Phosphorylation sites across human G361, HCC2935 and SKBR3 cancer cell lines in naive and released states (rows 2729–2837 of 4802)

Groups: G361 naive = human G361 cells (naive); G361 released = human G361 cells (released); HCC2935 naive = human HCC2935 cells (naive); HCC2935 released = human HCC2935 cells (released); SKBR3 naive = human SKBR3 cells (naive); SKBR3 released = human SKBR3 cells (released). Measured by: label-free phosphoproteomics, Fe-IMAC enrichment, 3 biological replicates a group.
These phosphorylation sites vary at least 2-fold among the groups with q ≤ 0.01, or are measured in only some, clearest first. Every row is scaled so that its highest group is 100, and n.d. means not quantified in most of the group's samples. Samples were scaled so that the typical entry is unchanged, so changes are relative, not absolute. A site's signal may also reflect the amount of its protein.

IWS1 S235 (Protein IWS1 homolog) [Q96ST2]: G361 naive = 72, G361 released = 100, HCC2935 naive = 40, HCC2935 released = 22, SKBR3 naive = 48, SKBR3 released = 44; SRRM2 S2102 (Serine/arginine repetitive matrix protein 2) [Q9UQ35]: G361 naive = 83, G361 released = 100, HCC2935 naive = 44, HCC2935 released = 24, SKBR3 naive = 46, SKBR3 released = 38; UBA1 S46 (Ubiquitin-like modifier-activating enzyme 1) [P22314]: G361 naive = 44, G361 released = 41, HCC2935 naive = 66, HCC2935 released = 72, SKBR3 naive = 100, SKBR3 released = 91; PCM1 S65 (Pericentriolar material 1 protein) [Q15154]: G361 naive = 44, G361 released = 38, HCC2935 naive = 84, HCC2935 released = 100, SKBR3 naive = 58, SKBR3 released = 72; FARP2 S886 (FERM, ARHGEF and pleckstrin domain-containing protein 2) [O94887]: G361 naive = 100, G361 released = 84, HCC2935 naive = 29, HCC2935 released = n.d., SKBR3 naive = n.d., SKBR3 released = n.d.; IWS1 S237 (Protein IWS1 homolog) [Q96ST2]: G361 naive = 66, G361 released = 100, HCC2935 naive = 39, HCC2935 released = 23, SKBR3 naive = 48, SKBR3 released = 43; AMOTL1 S828 (Angiomotin-like protein 1) [Q8IY63]: G361 naive = 20, G361 released = n.d., HCC2935 naive = n.d., HCC2935 released = 100, SKBR3 naive = 53, SKBR3 released = 70; TICRR S441 (Treslin) [Q7Z2Z1]: G361 naive = 100, G361 released = 86, HCC2935 naive = 41, HCC2935 released = 37, SKBR3 naive = 52, SKBR3 released = 70; TOP2B S1522 and/or S1524 (DNA topoisomerase 2-beta) [Q02880]: G361 naive = 97, G361 released = 100, HCC2935 naive = n.d., HCC2935 released = n.d., SKBR3 naive = 53, SKBR3 released = 31; RICTOR S1591 (Rapamycin-insensitive companion of mTOR) [Q6R327]: G361 naive = 22, G361 released = 28, HCC2935 naive = 69, HCC2935 released = 100, SKBR3 naive = 26, SKBR3 released = 26; EIF4G1 S1238 (Eukaryotic translation initiation factor 4 gamma 1) [Q04637]: G361 naive = 42, G361 released = 32, HCC2935 naive = n.d., HCC2935 released = n.d., SKBR3 naive = 100, SKBR3 released = 65; DNMT3A S105 (DNA (cytosine-5)-methyltransferase 3A) [Q9Y6K1]: G361 naive = 100, G361 released = n.d., HCC2935 naive = 99, HCC2935 released = 92, SKBR3 naive = 34, SKBR3 released = 38; TAOK1 S445 (Serine/threonine-protein kinase TAO1) [Q7L7X3]: G361 naive = 63, G361 released = 57, HCC2935 naive = 36, HCC2935 released = 51, SKBR3 naive = 91, SKBR3 released = 100; LARP1 S143 (La-related protein 1) [Q6PKG0]: G361 naive = 40, G361 released = 36, HCC2935 naive = 50, HCC2935 released = 45, SKBR3 naive = 74, SKBR3 released = 100; NOC3L S787 (Nucleolar complex protein 3 homolog) [Q8WTT2]: G361 naive = 100, G361 released = 87, HCC2935 naive = n.d., HCC2935 released = n.d., SKBR3 naive = n.d., SKBR3 released = 29; ANKS1A S647 (Ankyrin repeat and SAM domain-containing protein 1A) [Q92625]: G361 naive = 81, G361 released = 69, HCC2935 naive = 100, HCC2935 released = 95, SKBR3 naive = 43, SKBR3 released = 50; IRF2BP2 S175 (Interferon regulatory factor 2-binding protein 2) [Q7Z5L9]: G361 naive = 52, G361 released = 44, HCC2935 naive = 99, HCC2935 released = 100, SKBR3 naive = 51, SKBR3 released = 60; PCNX3 S1909 (Pecanex-like protein 3) [Q9H6A9]: G361 naive = 88, G361 released = 100, HCC2935 naive = 79, HCC2935 released = 77, SKBR3 naive = 28, SKBR3 released = n.d.; LIG1 T233 (DNA ligase 1) [P18858]: G361 naive = 31, G361 released = 28, HCC2935 naive = 100, HCC2935 released = n.d., SKBR3 naive = 70, SKBR3 released = n.d.; ZNF580 S15 (Zinc finger protein 580) [Q9UK33]: G361 naive = 24, G361 released = n.d., HCC2935 naive = n.d., HCC2935 released = n.d., SKBR3 naive = 100, SKBR3 released = n.d.; IBTK S1045 (Inhibitor of Bruton tyrosine kinase) [Q9P2D0]: G361 naive = 52, G361 released = 36, HCC2935 naive = 20, HCC2935 released = n.d., SKBR3 naive = 66, SKBR3 released = 100; NPM1 S139 (Nucleophosmin) [P06748]: G361 naive = 38, G361 released = 32, HCC2935 naive = 67, HCC2935 released = 66, SKBR3 naive = 100, SKBR3 released = 87; LMNB2 S419 (Lamin-B2) [Q03252]: G361 naive = 71, G361 released = 100, HCC2935 naive = 27, HCC2935 released = n.d., SKBR3 naive = n.d., SKBR3 released = 23; SNAP23 S20 (Synaptosomal-associated protein 23) [O00161]: G361 naive = 70, G361 released = 100, HCC2935 naive = 30, HCC2935 released = 22, SKBR3 naive = n.d., SKBR3 released = n.d.; CCDC85C S258 (Coiled-coil domain-containing protein 85C) [A6NKD9]: G361 naive = 43, G361 released = 26, HCC2935 naive = n.d., HCC2935 released = n.d., SKBR3 naive = 100, SKBR3 released = n.d.; COBLL1 S344 (Cordon-bleu protein-like 1) [Q53SF7]: G361 naive = n.d., G361 released = n.d., HCC2935 naive = n.d., HCC2935 released = 100, SKBR3 naive = 27, SKBR3 released = 37; ABL1 S718 (Tyrosine-protein kinase ABL1) [P00519]: G361 naive = 100, G361 released = 71, HCC2935 naive = 31, HCC2935 released = 33, SKBR3 naive = 28, SKBR3 released = 57; CLN6 S31 (Ceroid-lipofuscinosis neuronal protein 6) [Q9NWW5]: G361 naive = n.d., G361 released = 32, HCC2935 naive = n.d., HCC2935 released = 51, SKBR3 naive = 83, SKBR3 released = 100.
MAPKBP1 S1198 (Mitogen-activated protein kinase-binding protein 1) [O60336]: G361 naive = 100, G361 released = 85, HCC2935 naive = n.d., HCC2935 released = 38, SKBR3 naive = 45, SKBR3 released = 36; MADD S813 (MAP kinase-activating death domain protein) [Q8WXG6]: G361 naive = 33, G361 released = 30, HCC2935 naive = 52, HCC2935 released = 58, SKBR3 naive = 100, SKBR3 released = 89; DENND4A S731 (C-myc promoter-binding protein) [Q7Z401]: G361 naive = 100, G361 released = 97, HCC2935 naive = 48, HCC2935 released = 70, SKBR3 naive = 46, SKBR3 released = 33; THOC2 S1417 (THO complex subunit 2) [Q8NI27]: G361 naive = 97, G361 released = 100, HCC2935 naive = 78, HCC2935 released = 92, SKBR3 naive = 54, SKBR3 released = 40; WWC3 T1033 (Protein WWC3) [Q9ULE0]: G361 naive = 28, G361 released = 34, HCC2935 naive = 85, HCC2935 released = 100, SKBR3 naive = n.d., SKBR3 released = 25; NAV1 S391 (Neuron navigator 1) [Q8NEY1]: G361 naive = 100, G361 released = n.d., HCC2935 naive = 34, HCC2935 released = 74, SKBR3 naive = n.d., SKBR3 released = n.d.; WDR77 T5 (Methylosome protein WDR77) [Q9BQA1]: G361 naive = 86, G361 released = 100, HCC2935 naive = 34, HCC2935 released = 33, SKBR3 naive = 93, SKBR3 released = 87; PHIP S1315 (PH-interacting protein) [Q8WWQ0]: G361 naive = 40, G361 released = 28, HCC2935 naive = 39, HCC2935 released = 40, SKBR3 naive = 100, SKBR3 released = 52; SIRT1 S27 (NAD-dependent protein deacetylase sirtuin-1) [Q96EB6]: G361 naive = 46, G361 released = 40, HCC2935 naive = 55, HCC2935 released = n.d., SKBR3 naive = 69, SKBR3 released = 100; TCF20 S640 (Transcription factor 20) [Q9UGU0]: G361 naive = n.d., G361 released = 84, HCC2935 naive = 99, HCC2935 released = 100, SKBR3 naive = 40, SKBR3 released = 30; SPAG9 T586 (C-Jun-amino-terminal kinase-interacting protein 4) [O60271]: G361 naive = 64, G361 released = 100, HCC2935 naive = 74, HCC2935 released = 62, SKBR3 naive = 27, SKBR3 released = 30; AFF4 S1043 (AF4/FMR2 family member 4) [Q9UHB7]: G361 naive = 100, G361 released = 94, HCC2935 naive = n.d., HCC2935 released = n.d., SKBR3 naive = 24, SKBR3 released = n.d.; MADD S1059 (MAP kinase-activating death domain protein) [Q8WXG6]: G361 naive = 31, G361 released = n.d., HCC2935 naive = 42, HCC2935 released = 48, SKBR3 naive = 84, SKBR3 released = 100; CARHSP1 S146 (Calcium-regulated heat-stable protein 1) [Q9Y2V2]: G361 naive = n.d., G361 released = n.d., HCC2935 naive = 70, HCC2935 released = 100, SKBR3 naive = 42, SKBR3 released = 48; MKNK2 S452 (MAP kinase-interacting serine/threonine-protein kinase 2) [Q9HBH9]: G361 naive = n.d., G361 released = 28, HCC2935 naive = 36, HCC2935 released = 34, SKBR3 naive = 100, SKBR3 released = 97; UBR2 S734 (E3 ubiquitin-protein ligase UBR2) [Q8IWV8]: G361 naive = n.d., G361 released = 29, HCC2935 naive = 54, HCC2935 released = 51, SKBR3 naive = 100, SKBR3 released = 90; GOLGA4 S89 (Golgin subfamily A member 4) [Q13439]: G361 naive = 100, G361 released = n.d., HCC2935 naive = 29, HCC2935 released = 34, SKBR3 naive = 63, SKBR3 released = 53; LARP1 S90 (La-related protein 1) [Q6PKG0]: G361 naive = 52, G361 released = 56, HCC2935 naive = 29, HCC2935 released = 19, SKBR3 naive = 79, SKBR3 released = 100; SLTM S1014 (SAFB-like transcription modulator) [Q9NWH9]: G361 naive = 100, G361 released = 98, HCC2935 naive = 49, HCC2935 released = 49, SKBR3 naive = 72, SKBR3 released = 37; CALD1 S724 and/or T730 (Caldesmon) [Q05682]: G361 naive = n.d., G361 released = 100, HCC2935 naive = 38, HCC2935 released = 53, SKBR3 naive = 26, SKBR3 released = n.d.; ABLIM1 S640 (Actin-binding LIM protein 1) [O14639]: G361 naive = n.d., G361 released = 27, HCC2935 naive = n.d., HCC2935 released = 100, SKBR3 naive = n.d., SKBR3 released = 79; CHAMP1 S297 (Chromosome alignment-maintaining phosphoprotein 1) [Q96JM3]: G361 naive = n.d., G361 released = n.d., HCC2935 naive = 36, HCC2935 released = 27, SKBR3 naive = n.d., SKBR3 released = 100; MRGBP S195 (MRG/MORF4L-binding protein) [Q9NV56]: G361 naive = 100, G361 released = 92, HCC2935 naive = n.d., HCC2935 released = 57, SKBR3 naive = 47, SKBR3 released = 67; PHIP T1480 (PH-interacting protein) [Q8WWQ0]: G361 naive = 33, G361 released = 30, HCC2935 naive = n.d., HCC2935 released = 69, SKBR3 naive = 88, SKBR3 released = 100; RAB11FIP1 S280 (Rab11 family-interacting protein 1) [Q6WKZ4]: G361 naive = n.d., G361 released = n.d., HCC2935 naive = 80, HCC2935 released = 100, SKBR3 naive = 41, SKBR3 released = 14; CDCA2 S756 (Cell division cycle-associated protein 2) [Q69YH5]: G361 naive = 41, G361 released = 31, HCC2935 naive = 54, HCC2935 released = n.d., SKBR3 naive = 100, SKBR3 released = 94; GYS1 S653 (Glycogen [starch] synthase, muscle) [P13807]: G361 naive = 91, G361 released = 100, HCC2935 naive = 45, HCC2935 released = 23, SKBR3 naive = 44, SKBR3 released = 38; BCAR3 S290 (Breast cancer anti-estrogen resistance protein 3) [O75815]: G361 naive = n.d., G361 released = n.d., HCC2935 naive = 64, HCC2935 released = 100, SKBR3 naive = 44, SKBR3 released = 64.
TBC1D25 S506 (TBC1 domain family member 25) [Q3MII6]: G361 naive = n.d., G361 released = 26, HCC2935 naive = 84, HCC2935 released = n.d., SKBR3 naive = 100, SKBR3 released = 83; HGSNAT S243 (Heparan-alpha-glucosaminide N-acetyltransferase) [Q68CP4]: G361 naive = 44, G361 released = 21, HCC2935 naive = 74, HCC2935 released = 100, SKBR3 naive = n.d., SKBR3 released = n.d.; LUZP1 S569 (Leucine zipper protein 1) [Q86V48]: G361 naive = 36, G361 released = 32, HCC2935 naive = n.d., HCC2935 released = n.d., SKBR3 naive = n.d., SKBR3 released = 100; STAU1 S390 (Double-stranded RNA-binding protein Staufen homolog 1) [O95793]: G361 naive = 34, G361 released = n.d., HCC2935 naive = 63, HCC2935 released = 79, SKBR3 naive = 96, SKBR3 released = 100; LIMA1 S15 (LIM domain and actin-binding protein 1) [Q9UHB6]: G361 naive = n.d., G361 released = n.d., HCC2935 naive = 31, HCC2935 released = 37, SKBR3 naive = 100, SKBR3 released = 62; GLCCI1 S303 (Glucocorticoid-induced transcript 1 protein) [Q86VQ1]: G361 naive = 57, G361 released = 38, HCC2935 naive = 32, HCC2935 released = 30, SKBR3 naive = 65, SKBR3 released = 100; RABL6 S402 (Rab-like protein 6) [Q3YEC7]: G361 naive = 33, G361 released = 31, HCC2935 naive = 100, HCC2935 released = 95, SKBR3 naive = 77, SKBR3 released = 60; PPP1R13L S567 (RelA-associated inhibitor) [Q8WUF5]: G361 naive = n.d., G361 released = n.d., HCC2935 naive = 53, HCC2935 released = 49, SKBR3 naive = 100, SKBR3 released = 79; BCL6 S333 (B-cell lymphoma 6 protein) [P41182]: G361 naive = n.d., G361 released = 27, HCC2935 naive = 100, HCC2935 released = 96, SKBR3 naive = 30, SKBR3 released = n.d.; MINDY1 S103 (Ubiquitin carboxyl-terminal hydrolase MINDY-1) [Q8N5J2]: G361 naive = 100, G361 released = 87, HCC2935 naive = n.d., HCC2935 released = 32, SKBR3 naive = 87, SKBR3 released = 60; TRAPPC14 S517 (Trafficking protein particle complex subunit 14) [Q8WVR3]: G361 naive = 34, G361 released = 45, HCC2935 naive = n.d., HCC2935 released = 65, SKBR3 naive = 100, SKBR3 released = 97; SOX13 S310 (Transcription factor SOX-13) [Q9UN79]: G361 naive = 32, G361 released = n.d., HCC2935 naive = n.d., HCC2935 released = 23, SKBR3 naive = n.d., SKBR3 released = 100; KAZN S387 (Kazrin) [Q674X7]: G361 naive = 31, G361 released = 36, HCC2935 naive = n.d., HCC2935 released = n.d., SKBR3 naive = 100, SKBR3 released = 59; SHROOM1 S188 (Protein Shroom1) [Q2M3G4]: G361 naive = n.d., G361 released = 32, HCC2935 naive = 85, HCC2935 released = 100, SKBR3 naive = n.d., SKBR3 released = n.d.; NSMCE3 S64 (Non-structural maintenance of chromosomes element 3 homolog) [Q96MG7]: G361 naive = 75, G361 released = 100, HCC2935 naive = 74, HCC2935 released = 64, SKBR3 naive = 23, SKBR3 released = 23; EEPD1 S113 (Endonuclease/exonuclease/phosphatase family domain-containing protein 1) [Q7L9B9]: G361 naive = 21, G361 released = 27, HCC2935 naive = 100, HCC2935 released = n.d., SKBR3 naive = n.d., SKBR3 released = n.d.; TJP2 S979 (Tight junction protein 2) [Q9UDY2]: G361 naive = n.d., G361 released = n.d., HCC2935 naive = 100, HCC2935 released = n.d., SKBR3 naive = 27, SKBR3 released = n.d.; MTA1 S576 (Metastasis-associated protein MTA1) [Q13330]: G361 naive = 96, G361 released = 94, HCC2935 naive = 100, HCC2935 released = 71, SKBR3 naive = 39, SKBR3 released = 42; MICAL3 S1152 ([F-actin]-monooxygenase MICAL3) [Q7RTP6]: G361 naive = 69, G361 released = 54, HCC2935 naive = 74, HCC2935 released = 100, SKBR3 naive = 35, SKBR3 released = 42; RFFL S226 and/or S229 (E3 ubiquitin-protein ligase rififylin) [Q8WZ73]: G361 naive = n.d., G361 released = 26, HCC2935 naive = 100, HCC2935 released = n.d., SKBR3 naive = n.d., SKBR3 released = n.d.; ATP2B1 T1165 (Plasma membrane calcium-transporting ATPase 1) [P20020]: G361 naive = n.d., G361 released = 22, HCC2935 naive = 82, HCC2935 released = 100, SKBR3 naive = 32, SKBR3 released = n.d.; KCMF1 S2 (E3 ubiquitin-protein ligase KCMF1) [Q9P0J7]: G361 naive = 69, G361 released = 60, HCC2935 naive = 72, HCC2935 released = 100, SKBR3 naive = 28, SKBR3 released = 91; RIN1 S291 (Ras and Rab interactor 1) [Q13671]: G361 naive = 100, G361 released = 92, HCC2935 naive = 23, HCC2935 released = 83, SKBR3 naive = n.d., SKBR3 released = n.d.; GPR22 T415 (G-protein coupled receptor 22) [Q99680]: G361 naive = n.d., G361 released = n.d., HCC2935 naive = 28, HCC2935 released = n.d., SKBR3 naive = 81, SKBR3 released = 100; ARHGEF5 S606 (Rho guanine nucleotide exchange factor 5) [Q12774]: G361 naive = n.d., G361 released = n.d., HCC2935 naive = 68, HCC2935 released = 100, SKBR3 naive = 31, SKBR3 released = 45; FMNL2 S1016 (Formin-like protein 2) [Q96PY5]: G361 naive = 100, G361 released = 96, HCC2935 naive = 24, HCC2935 released = 35, SKBR3 naive = n.d., SKBR3 released = n.d.; KIAA0753 S826 (Protein moonraker) [Q2KHM9]: G361 naive = n.d., G361 released = n.d., HCC2935 naive = 100, HCC2935 released = 90, SKBR3 naive = n.d., SKBR3 released = 26; MIEF1 S55 (Mitochondrial dynamics protein MIEF1) [Q9NQG6]: G361 naive = 98, G361 released = 100, HCC2935 naive = 54, HCC2935 released = 65, SKBR3 naive = 40, SKBR3 released = 37.
RABEP1 S410 (Rab GTPase-binding effector protein 1) [Q15276]: G361 naive = 39, G361 released = 51, HCC2935 naive = 91, HCC2935 released = 100, SKBR3 naive = 91, SKBR3 released = 99; KLRG2 S158 (Killer cell lectin-like receptor subfamily G member 2) [A4D1S0]: G361 naive = 100, G361 released = 29, HCC2935 naive = 39, HCC2935 released = 67, SKBR3 naive = n.d., SKBR3 released = n.d.; SLCO4A1 S40 (Solute carrier organic anion transporter family member 4A1) [Q96BD0]: G361 naive = 26, G361 released = 35, HCC2935 naive = 100, HCC2935 released = n.d., SKBR3 naive = n.d., SKBR3 released = n.d.; SEC62 S341 (Translocation protein SEC62) [Q99442]: G361 naive = 100, G361 released = 96, HCC2935 naive = 59, HCC2935 released = 50, SKBR3 naive = 81, SKBR3 released = 20; ARHGEF26 S392 (Rho guanine nucleotide exchange factor 26) [Q96DR7]: G361 naive = 43, G361 released = 33, HCC2935 naive = 60, HCC2935 released = 65, SKBR3 naive = 100, SKBR3 released = 94; ZNF185 T158 (Zinc finger protein 185) [O15231]: G361 naive = n.d., G361 released = n.d., HCC2935 naive = 100, HCC2935 released = n.d., SKBR3 naive = n.d., SKBR3 released = 23; MYO9B S1114 (Unconventional myosin-IXb) [Q13459]: G361 naive = 100, G361 released = 70, HCC2935 naive = n.d., HCC2935 released = 34, SKBR3 naive = 38, SKBR3 released = 26; KIAA1671 S1312 (Uncharacterized protein KIAA1671) [Q9BY89]: G361 naive = n.d., G361 released = n.d., HCC2935 naive = 100, HCC2935 released = n.d., SKBR3 naive = 22, SKBR3 released = n.d.; FAM117A S428 (Protein FAM117A) [Q9C073]: G361 naive = 100, G361 released = 73, HCC2935 naive = 42, HCC2935 released = 30, SKBR3 naive = n.d., SKBR3 released = n.d.; SLC12A7 T980 (Solute carrier family 12 member 7) [Q9Y666]: G361 naive = 94, G361 released = 100, HCC2935 naive = 34, HCC2935 released = 46, SKBR3 naive = n.d., SKBR3 released = n.d.; PLEKHG3 S76 (Pleckstrin homology domain-containing family G member 3) [A1L390]: G361 naive = 71, G361 released = 73, HCC2935 naive = 100, HCC2935 released = 95, SKBR3 naive = 46, SKBR3 released = 41; TAOK3 S442 (Serine/threonine-protein kinase TAO3) [Q9H2K8]: G361 naive = 64, G361 released = 79, HCC2935 naive = 89, HCC2935 released = 100, SKBR3 naive = 43, SKBR3 released = 39; EGFR Y1172 (Epidermal growth factor receptor) [P00533]: G361 naive = n.d., G361 released = n.d., HCC2935 naive = 23, HCC2935 released = 35, SKBR3 naive = 100, SKBR3 released = 40; MAP3K20 S637 (Mitogen-activated protein kinase kinase kinase 20) [Q9NYL2]: G361 naive = 34, G361 released = 36, HCC2935 naive = n.d., HCC2935 released = 100, SKBR3 naive = n.d., SKBR3 released = n.d.; DOCK7 S30 (Dedicator of cytokinesis protein 7) [Q96N67]: G361 naive = 100, G361 released = 84, HCC2935 naive = 56, HCC2935 released = 61, SKBR3 naive = 69, SKBR3 released = 39; ENSA S2 (Alpha-endosulfine) [O43768]: G361 naive = 69, G361 released = 79, HCC2935 naive = 71, HCC2935 released = 100, SKBR3 naive = 20, SKBR3 released = 73; HOMER3 T243 (Homer protein homolog 3) [Q9NSC5]: G361 naive = n.d., G361 released = n.d., HCC2935 naive = 100, HCC2935 released = 72, SKBR3 naive = 38, SKBR3 released = 32; INAVA S246 (Innate immunity activator protein) [Q3KP66]: G361 naive = n.d., G361 released = n.d., HCC2935 naive = 28, HCC2935 released = 68, SKBR3 naive = 82, SKBR3 released = 100; DOCK7 S1383 (Dedicator of cytokinesis protein 7) [Q96N67]: G361 naive = 93, G361 released = 77, HCC2935 naive = 27, HCC2935 released = 36, SKBR3 naive = 100, SKBR3 released = 90; TCOF1 S381 (Treacle protein) [Q13428]: G361 naive = 41, G361 released = 47, HCC2935 naive = 41, HCC2935 released = 39, SKBR3 naive = 100, SKBR3 released = 85; SRRM2 S1818 (Serine/arginine repetitive matrix protein 2) [Q9UQ35]: G361 naive = 100, G361 released = n.d., HCC2935 naive = n.d., HCC2935 released = 33, SKBR3 naive = n.d., SKBR3 released = 45; DDX50 S41 (ATP-dependent RNA helicase DDX50) [Q9BQ39]: G361 naive = 26, G361 released = 36, HCC2935 naive = 59, HCC2935 released = 21, SKBR3 naive = 82, SKBR3 released = 100; ABI2 S196 (Abl interactor 2) [Q9NYB9]: G361 naive = 100, G361 released = 75, HCC2935 naive = n.d., HCC2935 released = 24, SKBR3 naive = 34, SKBR3 released = 31; TPD52L2 S12 (Tumor protein D54) [O43399]: G361 naive = 39, G361 released = 27, HCC2935 naive = 75, HCC2935 released = 100, SKBR3 naive = 70, SKBR3 released = 65; EPS15 T777 (Epidermal growth factor receptor substrate 15) [P42566]: G361 naive = 100, G361 released = 98, HCC2935 naive = 35, HCC2935 released = 29, SKBR3 naive = 40, SKBR3 released = 60.